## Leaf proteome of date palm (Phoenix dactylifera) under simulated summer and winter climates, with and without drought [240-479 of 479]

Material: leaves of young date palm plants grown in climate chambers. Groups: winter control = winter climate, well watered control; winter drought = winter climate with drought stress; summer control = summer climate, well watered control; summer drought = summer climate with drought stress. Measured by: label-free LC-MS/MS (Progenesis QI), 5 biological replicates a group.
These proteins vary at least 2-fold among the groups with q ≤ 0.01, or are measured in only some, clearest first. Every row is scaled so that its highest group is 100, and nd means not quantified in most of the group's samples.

- XP_008779550.1 cysteine synthase-like | winter control = 39, winter drought = 28, summer control = 100, summer drought = 72
- XP_017696171.1 probable aldo-keto reductase 2 | winter control = 44, winter drought = 45, summer control = 82, summer drought = 100
- XP_008778047.2 probable alpha-glucosidase Os06g0675700 | winter control = 30, winter drought = 31, summer control = 57, summer drought = 100
- XP_008813284.2 LOW QUALITY PROTEIN: coatomer subunit delta-2-like | winter control = 31, winter drought = 34, summer control = 58, summer drought = 100
- XP_008809918.1 brefeldin A-inhibited guanine nucleotide-exchange protein 5 | winter control = 100, winter drought = 91, summer control = 19, summer drought = 33
- XP_008800846.1 bifunctional protein FolD 2 | winter control = 42, winter drought = 45, summer control = 70, summer drought = 100
- XP_008786904.1 2-isopropylmalate synthase A-like | winter control = 37, winter drought = 20, summer control = 35, summer drought = 100
- XP_008782119.1 inositol-3-phosphate synthase-like | winter control = 100, winter drought = 45, summer control = 41, summer drought = 22
- XP_008787443.1 protein BTR1 | winter control = 100, winter drought = 91, summer control = 23, summer drought = 44
- XP_008785605.1 uncharacterized protein At5g02240 | winter control = 40, winter drought = 47, summer control = 72, summer drought = 100
- XP_008806406.1 probable nucleoredoxin 2 | winter control = 31, winter drought = 37, summer control = 61, summer drought = 100
- XP_008800912.1 probable V-type proton ATPase subunit H | winter control = 100, winter drought = 57, summer control = 24, summer drought = 35
- XP_008794597.1 probable sucrose-phosphate synthase 2 | winter control = 100, winter drought = 67, summer control = 52, summer drought = 33
- XP_008792073.1 elongation factor 1-alpha | winter control = 100, winter drought = 82, summer control = 55, summer drought = 37
- XP_008795765.1 probable acyl-CoA dehydrogenase IBR3 | winter control = 100, winter drought = 70, summer control = 31, summer drought = 26
- XP_008804310.1 probable membrane metalloprotease ARASP2, chloroplastic | winter control = 100, winter drought = 98, summer control = 58, summer drought = 35
- XP_008775859.1 glutathione S-transferase U17-like | winter control = 49, winter drought = 36, summer control = 80, summer drought = 100
- XP_008806412.1 30S ribosomal protein S6 alpha, chloroplastic | winter control = 29, winter drought = 27, summer control = 36, summer drought = 100
- XP_008792825.1 beta-glucosidase 1-like | winter control = 100, winter drought = 71, summer control = 27, summer drought = 21
- XP_008802826.1 ER membrane protein complex subunit 1 | winter control = 100, winter drought = 81, summer control = 45, summer drought = 34
- XP_008788509.1 10 kDa chaperonin-like | winter control = 40, winter drought = 38, summer control = 72, summer drought = 100
- XP_008797545.1 putative glucose-6-phosphate 1-epimerase isoform X1 | winter control = 30, winter drought = 45, summer control = 58, summer drought = 100
- XP_008791118.1 protein BONZAI 1-like | winter control = 70, winter drought = 100, summer control = 25, summer drought = 40
- XP_008797336.1 cysteine synthase | winter control = 52, winter drought = 36, summer control = 100, summer drought = 66
- XP_008785919.1 ketol-acid reductoisomerase, chloroplastic-like | winter control = 48, winter drought = 50, summer control = 76, summer drought = 100
- XP_008788670.1 callose synthase 10 | winter control = 100, winter drought = 87, summer control = 29, summer drought = nd
- XP_008809782.1 sorbitol dehydrogenase-like | winter control = 46, winter drought = 42, summer control = 100, summer drought = 99
- XP_008805603.1 protein disulfide isomerase-like 2-3 | winter control = 40, winter drought = 38, summer control = 61, summer drought = 100
- XP_008803002.1 probable inactive receptor kinase At5g58300 | winter control = 100, winter drought = 61, summer control = 61, summer drought = 22
- XP_008788618.1 cold shock protein 2-like | winter control = 88, winter drought = 100, summer control = 58, summer drought = 45
- XP_008790574.1 uncharacterized protein LOC103707741 | winter control = 44, winter drought = 36, summer control = 100, summer drought = 73
- XP_008810004.1 plasma membrane ATPase | winter control = 23, winter drought = 33, summer control = 44, summer drought = 100
- XP_008786222.1 NAD-dependent malic enzyme 62 kDa isoform, mitochondrial | winter control = 85, winter drought = 100, summer control = 52, summer drought = 36
- XP_008796849.1 hsp70-Hsp90 organizing protein 3 | winter control = 45, winter drought = 53, summer control = 90, summer drought = 100
- XP_008797667.1 universal stress protein A-like protein | winter control = 31, winter drought = 47, summer control = 71, summer drought = 100
- XP_008788336.1 leucine--tRNA ligase, cytoplasmic | winter control = 30, winter drought = 31, summer control = 28, summer drought = 100
- XP_008797399.1 uncharacterized protein LOC103712609 isoform X1 | winter control = 100, winter drought = 82, summer control = 37, summer drought = 26
- XP_008800962.1 basic leucine zipper and W2 domain-containing protein 2 | winter control = 100, winter drought = 81, summer control = 45, summer drought = 50
- XP_017701720.1 single-stranded DNA-binding protein WHY1, chloroplastic-like | winter control = 34, winter drought = 36, summer control = 47, summer drought = 100
- XP_008812056.1 ADP-glucose phosphorylase | winter control = 26, winter drought = 23, summer control = 34, summer drought = 100
- XP_008803739.1 acetyl-CoA carboxylase 1-like | winter control = 70, winter drought = 100, summer control = 28, summer drought = 27
- XP_008775175.1 glutamate--tRNA ligase, cytoplasmic | winter control = 28, winter drought = 28, summer control = 58, summer drought = 100
- XP_008782386.1 heat shock 70 kDa protein 17 | winter control = 27, winter drought = 32, summer control = 41, summer drought = 100
- XP_008778425.1 anthocyanidin reductase | winter control = 68, winter drought = 100, summer control = 26, summer drought = 26
- XP_008801919.1 putative 4-hydroxy-4-methyl-2-oxoglutarate aldolase 3 isoform X1 | winter control = 100, winter drought = 97, summer control = 51, summer drought = 28
- XP_008787037.1 AT-hook motif nuclear-localized protein 10-like isoform X1 | winter control = 27, winter drought = 37, summer control = 100, summer drought = 85
- XP_008794152.1 citrate synthase, glyoxysomal-like | winter control = 37, winter drought = 47, summer control = 51, summer drought = 100
- XP_008811696.1 superoxide dismutase | winter control = 100, winter drought = 83, summer control = 79, summer drought = 32
- XP_008783141.1 nicotianamine aminotransferase A-like | winter control = 30, winter drought = 33, summer control = 27, summer drought = 100
- XP_008807190.1 tubulin beta chain-like | winter control = 100, winter drought = 77, summer control = 62, summer drought = 23
- XP_008799406.1 uncharacterized protein LOC103714053 | winter control = 45, winter drought = 50, summer control = 78, summer drought = 100
- XP_008812593.1 iron-sulfur cluster assembly scaffold protein IscU-like | winter control = 100, winter drought = 90, summer control = 48, summer drought = 29
- XP_008775468.1 cinnamoyl-CoA reductase 1-like | winter control = 45, winter drought = 51, summer control = 70, summer drought = 100
- XP_008787342.2 ruBisCO large subunit-binding protein subunit alpha, chloroplastic-like isoform X2 | winter control = 44, winter drought = 37, summer control = 69, summer drought = 100
- XP_008781359.1 1,4-alpha-glucan-branching enzyme, chloroplastic/amyloplastic-like | winter control = 100, winter drought = 75, summer control = 40, summer drought = 24
- XP_008778259.1 LOW QUALITY PROTEIN: protein TRIGALACTOSYLDIACYLGLYCEROL 4, chloroplastic-like | winter control = 100, winter drought = 100, summer control = 26, summer drought = 26
- XP_008777905.2 thylakoid lumenal 17.9 kDa protein, chloroplastic | winter control = 100, winter drought = 94, summer control = 83, summer drought = 24
- XP_008784530.1 heat shock cognate 70 kDa protein 2 | winter control = 100, winter drought = 83, summer control = 46, summer drought = 50
- XP_008804419.1 serine protease SPPA, chloroplastic | winter control = 100, winter drought = 75, summer control = 37, summer drought = 30
- XP_008788242.1 ribonuclease 2 | winter control = 100, winter drought = 89, summer control = 34, summer drought = 31
- XP_008796768.1 ferredoxin-1 | winter control = 31, winter drought = 29, summer control = 96, summer drought = 100
- XP_017702142.1 uncharacterized protein LOC103723066 | winter control = 69, winter drought = 100, summer control = 61, summer drought = 30
- XP_008798763.1 glycerophosphodiester phosphodiesterase GDPDL4-like isoform X1 | winter control = 39, winter drought = 48, summer control = 56, summer drought = 100
- XP_008785194.1 uncharacterized protein LOC103703915 isoform X2 | winter control = 56, winter drought = 32, summer control = 74, summer drought = 100
- XP_008809095.1 10-deacetylbaccatin III 10-O-acetyltransferase-like | winter control = 84, winter drought = 100, summer control = 31, summer drought = 33
- XP_008802886.1 adenylate kinase, chloroplastic-like isoform X1 | winter control = 42, winter drought = 42, summer control = 72, summer drought = 100
- YP_003540977.1 30S ribosomal protein S7 (chloroplast) | winter control = 100, winter drought = 87, summer control = 49, summer drought = 46
- XP_017701929.1 LOW QUALITY PROTEIN: protein TolB-like | winter control = 37, winter drought = 47, summer control = 85, summer drought = 100
- YP_003540932.1 ycf3 protein (chloroplast) | winter control = 100, winter drought = 83, summer control = 51, summer drought = 33
- XP_008791763.1 ATP-dependent (S)-NAD(P)H-hydrate dehydratase | winter control = 35, winter drought = 40, summer control = 72, summer drought = 100
- XP_008780424.1 LOW QUALITY PROTEIN: protein BOBBER 1-like | winter control = 25, winter drought = 39, summer control = 63, summer drought = 100
- XP_008806887.1 remorin | winter control = 35, winter drought = 53, summer control = 96, summer drought = 100
- XP_008802271.1 GDP-mannose 3,5-epimerase 2-like | winter control = 100, winter drought = 89, summer control = 40, summer drought = 49
- XP_008806405.1 reactive Intermediate Deaminase A, chloroplastic | winter control = 42, winter drought = 49, summer control = 63, summer drought = 100
- XP_008797697.1 putative uncharacterized protein YDL057W | winter control = 35, winter drought = 52, summer control = 94, summer drought = 100
- XP_008796179.1 nascent polypeptide-associated complex subunit alpha-like protein 1 | winter control = 100, winter drought = 71, summer control = 35, summer drought = 26
- XP_008779276.1 omega-hydroxypalmitate O-feruloyl transferase-like, partial | winter control = 35, winter drought = 38, summer control = 60, summer drought = 100
- XP_008802392.1 heterogeneous nuclear ribonucleoprotein 1 | winter control = 100, winter drought = 91, summer control = 41, summer drought = 44
- XP_008790911.1 phospho-2-dehydro-3-deoxyheptonate aldolase 1, chloroplastic-like | winter control = 100, winter drought = 65, summer control = 28, summer drought = 28
- XP_008787008.1 transaldolase | winter control = 100, winter drought = 98, summer control = 67, summer drought = 34
- XP_008787640.1 translation initiation factor IF-2, chloroplastic-like | winter control = 100, winter drought = 85, summer control = 40, summer drought = 36
- XP_008799683.1 uncharacterized protein LOC103714270 | winter control = 42, winter drought = 51, summer control = 100, summer drought = 97
- XP_008791317.1 glycine-rich RNA-binding protein 2, mitochondrial | winter control = 90, winter drought = 99, summer control = 100, summer drought = 48
- XP_008796097.1 polyadenylate-binding protein RBP45 | winter control = 100, winter drought = 93, summer control = 37, summer drought = 45
- XP_008801495.1 30S ribosomal protein S20, chloroplastic | winter control = 44, winter drought = 40, summer control = 40, summer drought = 100
- XP_008798588.2 acid phosphatase 1-like | winter control = 42, winter drought = 56, summer control = 79, summer drought = 100
- XP_008789456.1 60S ribosomal protein L18a-2 | winter control = 89, winter drought = 100, summer control = 74, summer drought = 32
- XP_008801228.1 6,7-dimethyl-8-ribityllumazine synthase, chloroplastic | winter control = 47, winter drought = 47, summer control = 83, summer drought = 100
- XP_008785013.1 nudix hydrolase 19, chloroplastic | winter control = 100, winter drought = 79, summer control = 57, summer drought = 31
- XP_008779401.1 peptidyl-prolyl cis-trans isomerase CYP19-3 | winter control = 90, winter drought = 100, summer control = 64, summer drought = 37
- XP_008795166.1 aspartyl protease 25 | winter control = 65, winter drought = 100, summer control = 25, summer drought = 41
- XP_008807013.1 heat shock protein 90-5, chloroplastic-like | winter control = 34, winter drought = 28, summer control = 35, summer drought = 100
- XP_008792623.1 protein HGV2 isoform X1 | winter control = 70, winter drought = 100, summer control = 57, summer drought = 38
- XP_008813149.1 TOM1-like protein 2 | winter control = 74, winter drought = 100, summer control = 50, summer drought = 40
- XP_008812232.1 2,3-bisphosphoglycerate-independent phosphoglycerate mutase-like | winter control = 40, winter drought = 45, summer control = 100, summer drought = 95
- XP_008796227.1 xylose isomerase isoform X1 | winter control = 44, winter drought = 44, summer control = 76, summer drought = 100
- XP_008799965.1 stromal 70 kDa heat shock-related protein, chloroplastic | winter control = 100, winter drought = 76, summer control = 35, summer drought = 61
- XP_008787749.1 soluble inorganic pyrophosphatase 6, chloroplastic-like | winter control = 100, winter drought = 98, summer control = 83, summer drought = 37
- XP_008808747.1 indole-3-glycerol phosphate synthase, chloroplastic-like | winter control = 100, winter drought = 64, summer control = 39, summer drought = 37
- XP_008808113.1 heterogeneous nuclear ribonucleoprotein Q-like isoform X1 | winter control = 31, winter drought = 30, summer control = 47, summer drought = 100
- XP_008786242.1 argininosuccinate lyase, chloroplastic | winter control = 100, winter drought = 91, summer control = 31, summer drought = 46
- XP_008796131.1 quinone oxidoreductase 1 | winter control = 45, winter drought = 49, summer control = 84, summer drought = 100
- XP_008810339.1 UPF0664 stress-induced protein C29B12.11c | winter control = 45, winter drought = 50, summer control = 72, summer drought = 100
- XP_008796041.1 angio-associated migratory cell protein | winter control = 100, winter drought = 75, summer control = 39, summer drought = 31
- XP_008789676.1 FGGY carbohydrate kinase domain-containing protein isoform X1 | winter control = 49, winter drought = 33, summer control = 100, summer drought = 87
- XP_008777030.1 3-isopropylmalate dehydratase small subunit 3-like | winter control = 100, winter drought = 91, summer control = 47, summer drought = 30
- XP_008792155.1 tetraspanin-3-like | winter control = 82, winter drought = 100, summer control = 70, summer drought = 36
- XP_008790132.1 serine carboxypeptidase II-2 isoform X1 | winter control = 81, winter drought = 100, summer control = 37, summer drought = 30
- XP_008800522.1 superoxide dismutase | winter control = 100, winter drought = 54, summer control = 32, summer drought = 39
- XP_008805109.1 biotin carboxyl carrier protein of acetyl-CoA carboxylase, chloroplastic-like isoform X1 | winter control = 100, winter drought = 83, summer control = 40, summer drought = 40
- XP_008786277.1 ubiquitin carboxyl-terminal hydrolase 3-like isoform X1 | winter control = 64, winter drought = 100, summer control = 76, summer drought = 34
- XP_008808492.1 histone deacetylase 14 | winter control = 52, winter drought = 36, summer control = 100, summer drought = 68
- XP_008789918.1 stress-related protein | winter control = 42, winter drought = 31, summer control = 55, summer drought = 100
- XP_008801892.1 uncharacterized GTP-binding protein YjiA-like | winter control = 44, winter drought = 46, summer control = 69, summer drought = 100
- XP_008781833.1 plasma membrane ATPase 4 | winter control = 31, winter drought = 29, summer control = 36, summer drought = 100
- XP_008774995.1 microsomal glutathione S-transferase 3-like | winter control = 34, winter drought = 49, summer control = 82, summer drought = 100
- XP_008785092.1 endoplasmic reticulum metallopeptidase 1 | winter control = 34, winter drought = 35, summer control = 90, summer drought = 100
- XP_008808078.1 nucleosome assembly protein 1 | winter control = 78, winter drought = 100, summer control = 42, summer drought = 42
- XP_008794060.1 methylmalonate-semialdehyde dehydrogenase [acylating], mitochondrial | winter control = 90, winter drought = 100, summer control = 77, summer drought = 31
- XP_008799078.1 photosystem II 10 kDa polypeptide, chloroplastic-like | winter control = 100, winter drought = 92, summer control = 79, summer drought = 38
- XP_008802359.1 2,3-dimethylmalate lyase | winter control = 44, winter drought = 44, summer control = 100, summer drought = 93
- XP_008810682.1 uncharacterized protein LOC103722041 | winter control = 45, winter drought = 46, summer control = 92, summer drought = 100
- XP_008778822.1 glutathione S-transferase U17-like | winter control = 51, winter drought = 42, summer control = 100, summer drought = 71
- XP_008779629.2 alcohol dehydrogenase class-3-like, partial | winter control = 53, winter drought = 34, summer control = 71, summer drought = 100
- XP_008778825.2 uncharacterized protein At2g34460, chloroplastic | winter control = 50, winter drought = 49, summer control = 89, summer drought = 100
- XP_008806202.1 riboflavin synthase | winter control = 100, winter drought = 95, summer control = 31, summer drought = 51
- XP_008790534.1 serine/arginine-rich splicing factor RS31-like | winter control = 48, winter drought = 41, summer control = 66, summer drought = 100
- XP_008783368.1 carboxymethylenebutenolidase homolog | winter control = 47, winter drought = 31, summer control = 100, summer drought = 84
- XP_008798136.1 UDP-sugar pyrophosphorylase | winter control = 39, winter drought = 53, summer control = 64, summer drought = 100
- XP_008812172.1 isocitrate dehydrogenase | winter control = 100, winter drought = 99, summer control = 73, summer drought = 43
- XP_008775633.1 UDP-glucose 6-dehydrogenase 5 | winter control = 94, winter drought = 100, summer control = 31, summer drought = 39
- XP_008805107.1 probable mitochondrial-processing peptidase subunit beta, mitochondrial | winter control = 46, winter drought = 51, summer control = 76, summer drought = 100
- XP_008781976.1 uncharacterized protein LOC103701618 | winter control = 41, winter drought = 49, summer control = 100, summer drought = 56
- XP_008798328.1 eukaryotic translation initiation factor 3 subunit D-like | winter control = 42, winter drought = 34, summer control = 39, summer drought = 100
- XP_008793195.1 xaa-Pro dipeptidase | winter control = 96, winter drought = 100, summer control = 53, summer drought = 43
- XP_008801573.1 phosphatase IMPL1, chloroplastic isoform X1 | winter control = 63, winter drought = 48, summer control = 100, summer drought = 42
- XP_008798591.1 mitochondrial-processing peptidase subunit alpha | winter control = 38, winter drought = 32, summer control = 74, summer drought = 100
- XP_008802556.1 uncharacterized protein At1g32220, chloroplastic isoform X1 | winter control = 52, winter drought = 43, summer control = 68, summer drought = 100
- XP_008793627.1 universal stress protein PHOS34-like | winter control = 41, winter drought = 100, summer control = 37, summer drought = 33
- XP_008800766.1 protein FLX-like 3 | winter control = 45, winter drought = 35, summer control = 82, summer drought = 100
- XP_008789355.1 catalase isozyme 1-like | winter control = 49, winter drought = 48, summer control = 100, summer drought = 86
- XP_008781532.1 protein TPLATE | winter control = 100, winter drought = 80, summer control = 47, summer drought = 35
- XP_008782546.1 translation machinery-associated protein 22 | winter control = 92, winter drought = 100, summer control = 55, summer drought = 39
- XP_008778133.1 transaldolase-like | winter control = 71, winter drought = 100, summer control = 33, summer drought = 56
- XP_008800114.1 LOW QUALITY PROTEIN: S-norcoclaurine synthase 2-like | winter control = 38, winter drought = 51, summer control = 99, summer drought = 100
- XP_008782037.1 thioredoxin reductase NTRC | winter control = 100, winter drought = 95, summer control = 45, summer drought = 44
- XP_008781302.1 HMG1/2-like protein | winter control = 57, winter drought = 36, summer control = 100, summer drought = 75
- XP_008794462.1 U-box domain-containing protein 44-like | winter control = 39, winter drought = 35, summer control = 68, summer drought = 100
- XP_008778223.1 ATP-citrate synthase alpha chain protein 2 | winter control = 70, winter drought = 100, summer control = 46, summer drought = 38
- XP_008794861.1 uncharacterized protein LOC103710760 | winter control = 35, winter drought = 35, summer control = 45, summer drought = 100
- XP_008806094.1 N-carbamoylputrescine amidase | winter control = 47, winter drought = 46, summer control = 79, summer drought = 100
- XP_008810705.1 heat shock 70 kDa protein, mitochondrial-like | winter control = 43, winter drought = 44, summer control = 70, summer drought = 100
- XP_008786202.1 polyadenylate-binding protein 2-like isoform X1 | winter control = 100, winter drought = 92, summer control = 44, summer drought = 44
- XP_008794549.1 LOW QUALITY PROTEIN: glutathione S-transferase DHAR2-like | winter control = 40, winter drought = 49, summer control = 67, summer drought = 100
- XP_008792350.1 BURP domain-containing protein 3 | winter control = 48, winter drought = 57, summer control = 37, summer drought = 100
- XP_008784622.1 putative cinnamyl alcohol dehydrogenase 4 isoform X1 | winter control = 48, winter drought = 45, summer control = 100, summer drought = 98
- XP_008783595.1 ATP phosphoribosyltransferase, chloroplastic-like isoform X1 | winter control = 100, winter drought = 81, summer control = 34, summer drought = 55
- XP_008811768.1 eukaryotic peptide chain release factor subunit 1-3-like | winter control = 99, winter drought = 100, summer control = 43, summer drought = 58
- XP_017698947.1 SCAR-like protein 2 | winter control = 100, winter drought = 94, summer control = 70, summer drought = 39
- XP_008808636.1 endoplasmin homolog | winter control = 45, winter drought = 53, summer control = 76, summer drought = 100
- XP_008775812.1 peroxisomal fatty acid beta-oxidation multifunctional protein-like | winter control = 100, winter drought = 76, summer control = 43, summer drought = 54
- XP_008783561.1 probable cinnamyl alcohol dehydrogenase 1 | winter control = 57, winter drought = 39, summer control = 100, summer drought = 100
- XP_008791537.1 60S ribosomal protein L12-3 | winter control = 100, winter drought = 99, summer control = 57, summer drought = 41
- XP_008804920.1 ATP-dependent Clp protease proteolytic subunit | winter control = 100, winter drought = 89, summer control = 62, summer drought = 44
- XP_008796964.1 cytochrome P450 714C2-like | winter control = 100, winter drought = 59, summer control = 37, summer drought = 44
- XP_008783837.1 abscisic acid receptor PYL8 | winter control = 41, winter drought = 44, summer control = 35, summer drought = 100
- XP_008795009.1 50S ribosomal protein L21, chloroplastic | winter control = 100, winter drought = 79, summer control = 70, summer drought = 44
- XP_008780317.1 inactive protein RESTRICTED TEV MOVEMENT 2-like, partial | winter control = 56, winter drought = 44, summer control = 80, summer drought = 100
- XP_008787014.1 thylakoid lumenal protein TL20.3, chloroplastic isoform X1 | winter control = 85, winter drought = 100, summer control = 73, summer drought = 41
- XP_008796668.1 oryzain alpha chain-like | winter control = 100, winter drought = 93, summer control = 93, summer drought = 41
- XP_008786175.1 peptide methionine sulfoxide reductase A4, chloroplastic-like | winter control = 100, winter drought = 61, summer control = 42, summer drought = 37
- XP_008785033.1 ubiquinol oxidase 2, mitochondrial-like | winter control = 46, winter drought = 48, summer control = 69, summer drought = 100
- XP_008776921.1 PGR5-like protein 1A, chloroplastic isoform X1 | winter control = 47, winter drought = 51, summer control = 100, summer drought = 96
- XP_008792217.1 LOW QUALITY PROTEIN: stromal 70 kDa heat shock-related protein, chloroplastic-like | winter control = 42, winter drought = 52, summer control = 68, summer drought = 100
- XP_008801103.1 uncharacterized protein LOC103715297 isoform X1 | winter control = 47, winter drought = 53, summer control = 68, summer drought = 100
- XP_008789134.1 ERBB-3 BINDING PROTEIN 1-like | winter control = 100, winter drought = 99, summer control = 55, summer drought = 40
- XP_008789070.1 isovaleryl-CoA dehydrogenase, mitochondrial | winter control = 81, winter drought = 100, summer control = 53, summer drought = 36
- XP_008781063.1 glucose-6-phosphate 1-dehydrogenase 4, chloroplastic isoform X1 | winter control = 51, winter drought = 44, summer control = 97, summer drought = 100
- XP_017699089.1 6-phosphofructo-2-kinase/fructose-2,6-bisphosphatase | winter control = 100, winter drought = 81, summer control = 69, summer drought = 46
- XP_008797283.1 uncharacterized protein LOC103712518 isoform X2 | winter control = 66, winter drought = 48, summer control = 89, summer drought = 100
- XP_008777085.1 fructokinase-2-like | winter control = 74, winter drought = 100, summer control = 65, summer drought = 40
- XP_008807062.1 36.4 kDa proline-rich protein-like | winter control = 42, winter drought = 54, summer control = 62, summer drought = 100
- XP_008790415.1 uncharacterized protein LOC103707629 | winter control = 37, winter drought = 48, summer control = 38, summer drought = 100
- XP_008777084.1 oxysterol-binding protein-related protein 3A-like | winter control = 100, winter drought = 100, summer control = 51, summer drought = 38
- XP_008788636.1 triosephosphate isomerase, chloroplastic | winter control = 51, winter drought = 49, summer control = 100, summer drought = 79
- XP_008813330.1 epidermal growth factor receptor substrate 15-like | winter control = 81, winter drought = 100, summer control = 65, summer drought = 39
- XP_008800526.1 uncharacterized protein LOC103714869 | winter control = 55, winter drought = 41, summer control = 100, summer drought = 46
- XP_008796927.1 chaperone protein ClpB3, mitochondrial | winter control = 48, winter drought = 55, summer control = 100, summer drought = 93
- XP_008808006.1 haloacid dehalogenase-like hydrolase domain-containing protein At4g39970 | winter control = 100, winter drought = 80, summer control = 71, summer drought = 45
- XP_008778170.1 pyruvate kinase, cytosolic isozyme | winter control = 70, winter drought = 100, summer control = 77, summer drought = 41
- XP_008803064.1 uncharacterized protein LOC103716725 | winter control = 47, winter drought = 43, summer control = 66, summer drought = 100
- XP_017698933.1 2,3-bisphosphoglycerate-independent phosphoglycerate mutase-like | winter control = 45, winter drought = 46, summer control = 100, summer drought = 73
- XP_008784587.1 triosephosphate isomerase, cytosolic-like | winter control = 48, winter drought = 45, summer control = 77, summer drought = 100
- XP_008784909.1 probable pinoresinol-lariciresinol reductase 3 isoform X1 | winter control = 46, winter drought = 50, summer control = 70, summer drought = 100
- XP_008779372.1 uncharacterized protein LOC103699096 | winter control = 45, winter drought = 61, summer control = 74, summer drought = 100
- XP_008792164.1 cinnamoyl-CoA reductase 2-like | winter control = 61, winter drought = 45, summer control = 77, summer drought = 100
- XP_008801996.1 peptidyl-prolyl cis-trans isomerase CYP38, chloroplastic-like | winter control = 61, winter drought = 49, summer control = 64, summer drought = 100
- XP_008798830.1 trigger factor-like protein TIG, Chloroplastic isoform X1 | winter control = 47, winter drought = 45, summer control = 70, summer drought = 100
- XP_008810218.1 U1 small nuclear ribonucleoprotein A-like | winter control = 48, winter drought = 51, summer control = 42, summer drought = 100
- XP_008800089.1 probable plastid-lipid-associated protein 3, chloroplastic isoform X1 | winter control = 55, winter drought = 48, summer control = 77, summer drought = 100
- XP_008801778.1 monodehydroascorbate reductase 5, mitochondrial isoform X1 | winter control = 47, winter drought = 48, summer control = 69, summer drought = 100
- XP_008795892.1 CBS domain-containing protein CBSX1, chloroplastic-like isoform X1 | winter control = 64, winter drought = 47, summer control = 73, summer drought = 100
- XP_008796835.1 3-hydroxyisobutyryl-CoA hydrolase-like protein 2, mitochondrial | winter control = 72, winter drought = 46, summer control = 100, summer drought = 79
- XP_008789093.1 phosphoinositide phospholipase C 2-like isoform X1 | winter control = 50, winter drought = 51, summer control = 67, summer drought = 100
- XP_008811687.1 ubiquitin-activating enzyme E1 1-like | winter control = 100, winter drought = 77, summer control = 71, summer drought = 44
- XP_008788306.1 60S acidic ribosomal protein P2B-like | winter control = 85, winter drought = 76, summer control = 100, summer drought = 48
- XP_017700101.1 probable inactive shikimate kinase like 2, chloroplastic isoform X1 | winter control = 51, winter drought = 44, summer control = 100, summer drought = 100
- XP_008784388.1 peptide methionine sulfoxide reductase B1, chloroplastic isoform X1 | winter control = 65, winter drought = 42, summer control = 85, summer drought = 100
- XP_008807249.1 uncharacterized protein LOC103719676 | winter control = 50, winter drought = 50, summer control = 100, summer drought = 88
- XP_008787736.1 thioredoxin F, chloroplastic-like | winter control = 100, winter drought = 74, summer control = 60, summer drought = 42
- XP_008793730.1 cytochrome b5-like | winter control = 76, winter drought = 100, summer control = 51, summer drought = 49
- XP_008809140.1 methionine aminopeptidase 1B, chloroplastic-like | winter control = 100, winter drought = 77, summer control = 53, summer drought = 43
- XP_008802648.1 endo-1,3 | winter control = 50, winter drought = 61, summer control = 100, summer drought = 86
- XP_008808545.1 photosynthetic NDH subunit of subcomplex B 2, chloroplastic | winter control = 59, winter drought = 43, summer control = 100, summer drought = 97
- XP_017701550.1 dihydrolipoyl dehydrogenase 2, chloroplastic-like | winter control = 82, winter drought = 100, summer control = 43, summer drought = 50
- XP_008808090.1 UPF0061 protein azo1574-like | winter control = 100, winter drought = 65, summer control = 54, summer drought = 46
- XP_008805562.1 CAAX prenyl protease 1 homolog | winter control = 100, winter drought = 72, summer control = 43, summer drought = 63
- XP_008800845.1 40S ribosomal protein S21-like isoform X2 | winter control = 94, winter drought = 100, summer control = 81, summer drought = 44
- XP_008782897.1 60S ribosomal protein L31 | winter control = 100, winter drought = 96, summer control = 62, summer drought = 48
- XP_017696744.1 probable fructose-bisphosphate aldolase 3, chloroplastic | winter control = 66, winter drought = 100, summer control = 46, summer drought = 47
- XP_008809438.1 probable aquaporin PIP2-6 | winter control = 49, winter drought = 60, summer control = 97, summer drought = 100
- XP_008809239.1 uricase-2 isozyme 2 | winter control = 50, winter drought = 100, summer control = 44, summer drought = 55
- XP_008796181.1 4-alpha-glucanotransferase DPE2 isoform X1 | winter control = 100, winter drought = 77, summer control = 46, summer drought = 48
- XP_008781977.1 chlorophyll a-b binding protein CP26, chloroplastic-like | winter control = 64, winter drought = 45, summer control = 100, summer drought = 74
- XP_008803669.1 adenylate kinase, chloroplastic-like isoform X1 | winter control = 100, winter drought = 76, summer control = 47, summer drought = 46
- XP_008793473.1 S-adenosylmethionine carrier 1, chloroplastic/mitochondrial-like | winter control = 85, winter drought = 100, summer control = 76, summer drought = 48
- XP_008784030.1 signal recognition particle 54 kDa protein, chloroplastic isoform X1 | winter control = 53, winter drought = 48, summer control = 69, summer drought = 100
- XP_008804147.1 macrophage migration inhibitory factor homolog isoform X1 | winter control = 47, winter drought = 56, summer control = 66, summer drought = 100
- XP_008792581.1 phenylalanine--tRNA ligase, chloroplastic/mitochondrial | winter control = 54, winter drought = 47, summer control = 88, summer drought = 100
- XP_008800395.1 chlorophyll a-b binding protein 13, chloroplastic | winter control = 49, winter drought = 57, summer control = 100, summer drought = 83
- XP_008806742.1 protein EXPORTIN 1A | winter control = 65, winter drought = 49, summer control = 100, summer drought = 80
- XP_008803716.1 uncharacterized protein LOC103717197 isoform X1 | winter control = 100, winter drought = 91, summer control = 52, summer drought = 48
- XP_008784186.1 40S ribosomal protein S10-1-like | winter control = 100, winter drought = 72, summer control = 71, summer drought = 49
- XP_008779709.1 non-specific lipid-transfer protein 1-like, partial | winter control = 48, winter drought = 48, summer control = 48, summer drought = 100
- XP_008777457.1 pyruvate dehydrogenase E1 component subunit alpha-3, chloroplastic | winter control = 100, winter drought = 81, summer control = 73, summer drought = 49
- XP_008788846.1 polyadenylate-binding protein 2-like | winter control = 100, winter drought = 98, summer control = 61, summer drought = 49
- XP_008781146.1 ATP-citrate synthase beta chain protein 1-like | winter control = 62, winter drought = 100, summer control = 49, summer drought = 52
- XP_017701138.1 probable polyribonucleotide nucleotidyltransferase 1, chloroplastic | winter control = 54, winter drought = 49, summer control = 63, summer drought = 100
- XP_008790008.1 peroxidase P7-like | winter control = 88, winter drought = 100, summer control = 59, summer drought = 48
- XP_008784700.1 ras-related protein RABH1b isoform X2 | winter control = 73, winter drought = 100, summer control = 59, summer drought = 49